**Negative-mode lipid profiles across ten brain regions of aged C57BL/6N mice**

Ten brain regions were dissected from PBS-perfused male and female C57BL/6N mice aged 92 weeks: cortex, cerebellum, hippocampus, hypothalamus, medulla, midbrain, olfactory bulb, pons, thalamus and basal ganglia. Lipids were extracted with methanol and methyl tert-butyl ether and measured by reversed-phase LC-MS in negative ion mode. Regions differ in their proportion of white matter, and myelin has a distinctive lipid composition.

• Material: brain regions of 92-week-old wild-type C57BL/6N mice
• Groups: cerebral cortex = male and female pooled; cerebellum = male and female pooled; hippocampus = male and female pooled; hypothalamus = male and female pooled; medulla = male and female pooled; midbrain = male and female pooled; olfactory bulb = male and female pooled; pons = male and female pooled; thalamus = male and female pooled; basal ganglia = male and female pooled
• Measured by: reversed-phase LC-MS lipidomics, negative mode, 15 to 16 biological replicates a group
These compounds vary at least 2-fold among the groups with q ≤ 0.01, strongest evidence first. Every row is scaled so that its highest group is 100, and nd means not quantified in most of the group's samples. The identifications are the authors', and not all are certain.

compound	cerebral cortex	cerebellum	hippocampus	hypothalamus	medulla	midbrain	olfactory bulb	pons	thalamus	basal ganglia
PE O-36:7 or PE P-36:6	<1	<1	<1	<1	<1	<1	100	<1	<1	<1
PS O-16:1_22:6 or PS P-16:0_22:6	2	<1	4	3	<1	<1	100	<1	2	4
GM3 36:1;O2	51	32	100	51	<1	20	51	<1	8	43
PE O-40:1 or PE P-40:0	<1	59	6	21	100	33	<1	89	51	6
PS O-16:1_18:1 or PS P-16:0_18:1	<1	12	<1	<1	96	<1	<1	100	21	<1
PI 17:0_22:6	35	60	<1	18	100	61	93	84	51	8
PE 17:1_20:4	<1	100	<1	<1	94	36	<1	76	83	<1
LPI 22:6	16	30	<1	10	38	35	100	49	30	<1
PI 18:0_22:5	<1	2	<1	7	4	4	100	6	4	<1
PE O-38:8 or PE P-38:7	21	5	15	<1	<1	<1	100	<1	7	13
PI 16:0_16:1	22	65	37	58	100	53	<1	87	64	45
Cer 34:2;O2	71	14	73	100	3	34	15	5	50	76
PI 14:0_16:0	10	38	<1	21	100	33	62	68	43	18
PE 24:0_18:1	15	53	9	25	100	41	12	88	47	19
PE O-18:0_22:1	11	50	6	37	100	42	3	79	54	24
PI 16:0_16:0	22	12	15	19	32	25	100	31	27	17
PE O-38:1 or PE P-38:0	19	53	15	29	100	37	16	76	43	24
PI 18:0_22:6	29	35	15	26	50	47	100	47	38	17
PE O-16:0_22:4	46	16	47	100	30	48	36	32	35	54
PE O-18:0_22:4	37	16	35	100	31	53	24	32	32	45
PE O-18:0_20:1	36	54	28	45	100	47	20	82	56	39
PE O-42:3 or PE P-42:2	27	52	22	41	100	59	21	88	72	31
FA 26:1	29	31	21	56	73	87	21	100	85	22
PE 16:0_16:0	100	57	73	59	21	61	67	24	47	61
PS 16:0_20:4	22	25	47	30	32	23	100	31	26	25
PE 23:0_18:1	14	75	9	42	100	56	10	95	66	24
PE O-40:2 or PE P-40:1	32	56	25	40	100	48	23	77	59	36
Cer 34:0;O2	7	11	11	13	3	10	100	4	10	6
PE 18:1_20:1	33	67	24	42	100	53	29	88	60	36
PE O-37:2 or PE P-37:1	44	94	30	51	100	64	25	85	68	53
Cholesterol sulfate	33	100	35	32	48	31	49	54	26	25
PE O-42:2 or PE P-42:1	11	52	9	33	100	48	8	82	56	23
PE O-40:3 or PE P-40:2	40	75	30	54	100	66	25	87	80	50
PS 15:1_18:1	41	28	38	25	7	24	100	11	34	44
Linolenic acid	100	36	97	36	19	21	89	11	17	93
PE P-39:1 or PE O-39:2	33	70	27	41	100	48	26	69	58	39
PI 16:0_22:6	49	45	26	32	78	59	100	73	52	26
PE 18:1_22:1	40	73	33	53	100	60	26	78	63	41
Nervonic acid	40	43	26	58	71	79	30	100	86	34
PE O-38:2 or PE P-38:1	42	77	30	55	100	64	26	87	71	49
PE O-38:7 or PE P-38:6	64	45	54	42	28	41	100	27	35	49
FA 20:3	61	27	56	100	41	89	81	74	71	53
GlcCer 18:1;O2/24:1	42	61	37	51	100	62	28	87	72	49
PS 22:6_22:6	53	100	51	41	57	63	28	50	47	29
PE O-18:0_18:1	46	69	39	57	100	61	28	97	68	58
PE O-37:3 or PE P-37:2	40	94	34	47	100	58	29	84	77	53
PI 16:0_20:5	29	100	36	55	30	40	60	32	51	29
PA 16:0_20:4	2	22	<1	10	100	18	<1	55	40	38
PE O-35:2 or PE P-35:1	40	85	31	51	100	59	30	78	65	49
PE O-32:1 or PE P-32:0	67	42	73	45	39	34	100	31	46	68
SM 36:2;O2	84	50	77	90	69	67	21	78	86	100
PE 18:0_22:1	42	72	38	53	100	61	32	82	72	47
PE 18:0_20:1	58	82	46	65	100	72	33	86	73	60
PE 18:1_19:1	23	77	23	38	98	68	23	100	80	33
Cer 34:1;O2	60	69	96	86	28	54	100	33	55	69
PE O-37:7 or PE P-37:6	14	19	12	6	20	8	100	15	14	28
FA 20:1	48	49	35	68	71	82	39	100	94	43
FA 24:4	71	34	78	87	43	65	100	63	76	69
Erucic acid	52	46	40	72	70	85	36	100	91	45
PS 22:5_22:6	64	100	55	60	73	73	62	69	65	35
PC 38:2	45	77	38	54	100	60	51	86	68	53
PG 16:0_20:4	100	38	63	50	42	51	67	42	47	72
Cer 36:1;O2	73	65	100	94	38	65	44	42	67	88
PC 36:4	87	56	100	71	41	57	95	39	62	84
PS 18:1_20:1	50	77	39	59	100	63	43	87	61	51
PE 20:0_22:6	41	70	35	71	100	95	41	93	79	53
PE 17:1_18:1	53	100	38	64	93	80	55	88	78	55
FA 22:4	72	42	64	100	61	84	75	84	89	72
PE O-38:3 or PE P-38:2	54	74	42	58	100	70	42	91	81	63
PC 40:4	60	36	59	83	30	50	100	33	39	65
PE O-36:5 or PE P-36:4	62	64	60	53	45	36	70	39	58	100
GlcCer 18:1;O2/22:0	53	65	43	53	100	56	35	87	66	60
PC 38:4	76	60	100	81	45	66	93	45	61	84
PE O-35:3 or PE P-35:2	56	99	47	57	100	74	30	94	100	73
PE O-36:1 or PE P-36:0	44	64	41	61	100	54	46	80	60	46
PE O-32:3 or PE P-32:2	61	28	<1	<1	20	12	100	17	33	34
EPA	42	100	52	78	60	69	89	67	85	48
PE O-18:0_20:0	12	52	13	27	100	35	13	90	38	18
PG 20:4_22:6	98	40	78	98	59	77	94	55	61	100
PG 16:0_16:0	89	45	73	63	100	97	67	83	66	58
PC O-36:3	81	100	56	84	76	98	27	73	69	90
FA 22:3	67	25	61	100	44	78	92	70	74	61
PI O-16:0_20:4	94	41	63	78	100	58	72	83	73	86
SM 42:3;O2	69	53	25	30	73	36	100	51	39	36
Cer 32:1;O2	35	100	79	89	<1	57	22	<1	53	47
PI O-18:2_20:4 or PI P-18:1_20:4	84	52	51	63	100	94	23	95	92	80
PE 20:4_22:4	45	49	73	73	51	53	100	47	45	45
PS 16:0_22:5	40	24	82	52	49	71	18	82	100	79
PI 18:1_22:6	74	96	65	46	65	62	100	63	57	39
PE 20:1_20:2 or PE 18:1_22:2	21	60	27	28	100	36	21	84	44	28
Pentadecylic acid	71	62	100	34	36	26	85	26	28	69
PI O-16:0_22:6	100	51	27	34	74	56	80	74	35	34
PE 18:1_24:1	37	59	30	56	100	71	21	75	73	44
PG 17:0_18:1	37	100	14	44	64	75	36	59	55	18
Linoleic acid	76	63	73	55	46	50	100	38	45	71
PE 14:0_22:6	100	27	33	35	27	41	57	23	52	44
GlcCer 41:1;O2	43	72	34	54	100	67	26	100	69	48
PS 17:1_18:1	100	76	95	82	33	97	85	38	79	72
PS 18:0_22:5	100	38	89	99	49	75	73	66	90	98
PE 20:0_20:4	93	9	100	28	19	32	99	21	21	51
PE O-33:2 or PE P-33:1	48	93	44	42	90	65	77	100	89	72
PE 18:0_20:0	15	21	15	15	100	16	15	41	41	14
Cer 40:0;O2	26	19	16	100	52	63	46	43	55	26
LPS 22:6	100	44	72	65	28	63	97	34	63	44
GlcCer 34:2;O2	77	48	67	84	71	62	100	71	70	74
PS 17:0_18:1	53	65	58	46	100	54	53	95	62	45
PI 18:2_20:4	76	100	79	45	58	50	74	49	52	55
FA 22:5	63	82	56	80	65	76	100	68	77	48
FA 24:2	65	49	33	80	86	100	43	100	94	44
PE O-17:0_22:6	82	71	100	100	67	89	47	74	73	80
Cer 40:2;O2	84	52	75	99	35	89	67	51	100	85
PG 22:4_22:6	34	23	25	100	67	49	88	60	51	51
PI 20:3_20:4	79	95	100	79	58	68	72	68	65	47
PE O-22:2_22:4 or PE P-22:1_22:4	57	79	56	92	93	100	39	87	100	78
PC O-36:5	37	43	28	26	40	22	82	25	32	100
PS 41:6	51	14	69	80	46	92	86	73	56	100
PI 16:0_18:2	80	82	95	41	27	50	100	37	80	45
PC O-34:2	45	66	72	76	99	78	62	100	77	88
FA 18:0	57	73	100	47	49	49	50	45	50	69
FA 25:0	47	49	45	63	72	87	45	100	75	43
PS 18:1_24:1	46	68	37	67	100	90	36	100	84	54
PE O-42:4 or PE P-42:3	84	70	67	80	89	100	39	84	95	81
PI 16:0_18:1	38	34	100	44	34	44	37	35	40	38
LPI 18:0	77	87	64	92	51	91	100	67	69	49
Cer 42:1;O2	47	30	39	100	76	74	69	87	87	63
FA 18:2	37	20	55	100	39	50	36	51	58	25
FA 22:2	91	47	45	99	68	95	52	89	100	63
PE O-36:6 or PE P-36:5	40	47	47	48	54	30	100	58	56	75
FA 24:5	67	100	46	94	29	52	55	49	44	62
PE O-36:4 or PE P-36:3	42	30	52	43	56	39	100	63	58	54
LPI 16:0	80	65	51	62	44	78	100	58	61	40
PG 16:0_17:0	100	20	58	47	38	67	69	36	21	41
PE O-40:9 or PE P-40:8	78	85	73	44	86	68	100	81	92	65
PG 16:1_18:1	51	39	51	73	82	76	96	70	100	83
FA 16:2	44	100	52	77	47	54	83	31	46	53
FA 16:3	68	100	45	74	37	53	97	35	72	45
PG 22:5_22:6	65	28	39	100	84	52	81	54	33	57
PE 36:0	71	100	65	71	46	76	66	59	66	72

Saturated and monounsaturated ether PE and very-long-chain PE species, such as PE O-40:1 and PE 24:0_18:1, peak in medulla and are high in pons and cerebellum, following the myelin-rich regions. The olfactory bulb has the highest levels of several polyunsaturated species, and a few of these are barely detected elsewhere, so such near-exclusive peaks deserve confirmation. The ganglioside GM3 is highest in hippocampus.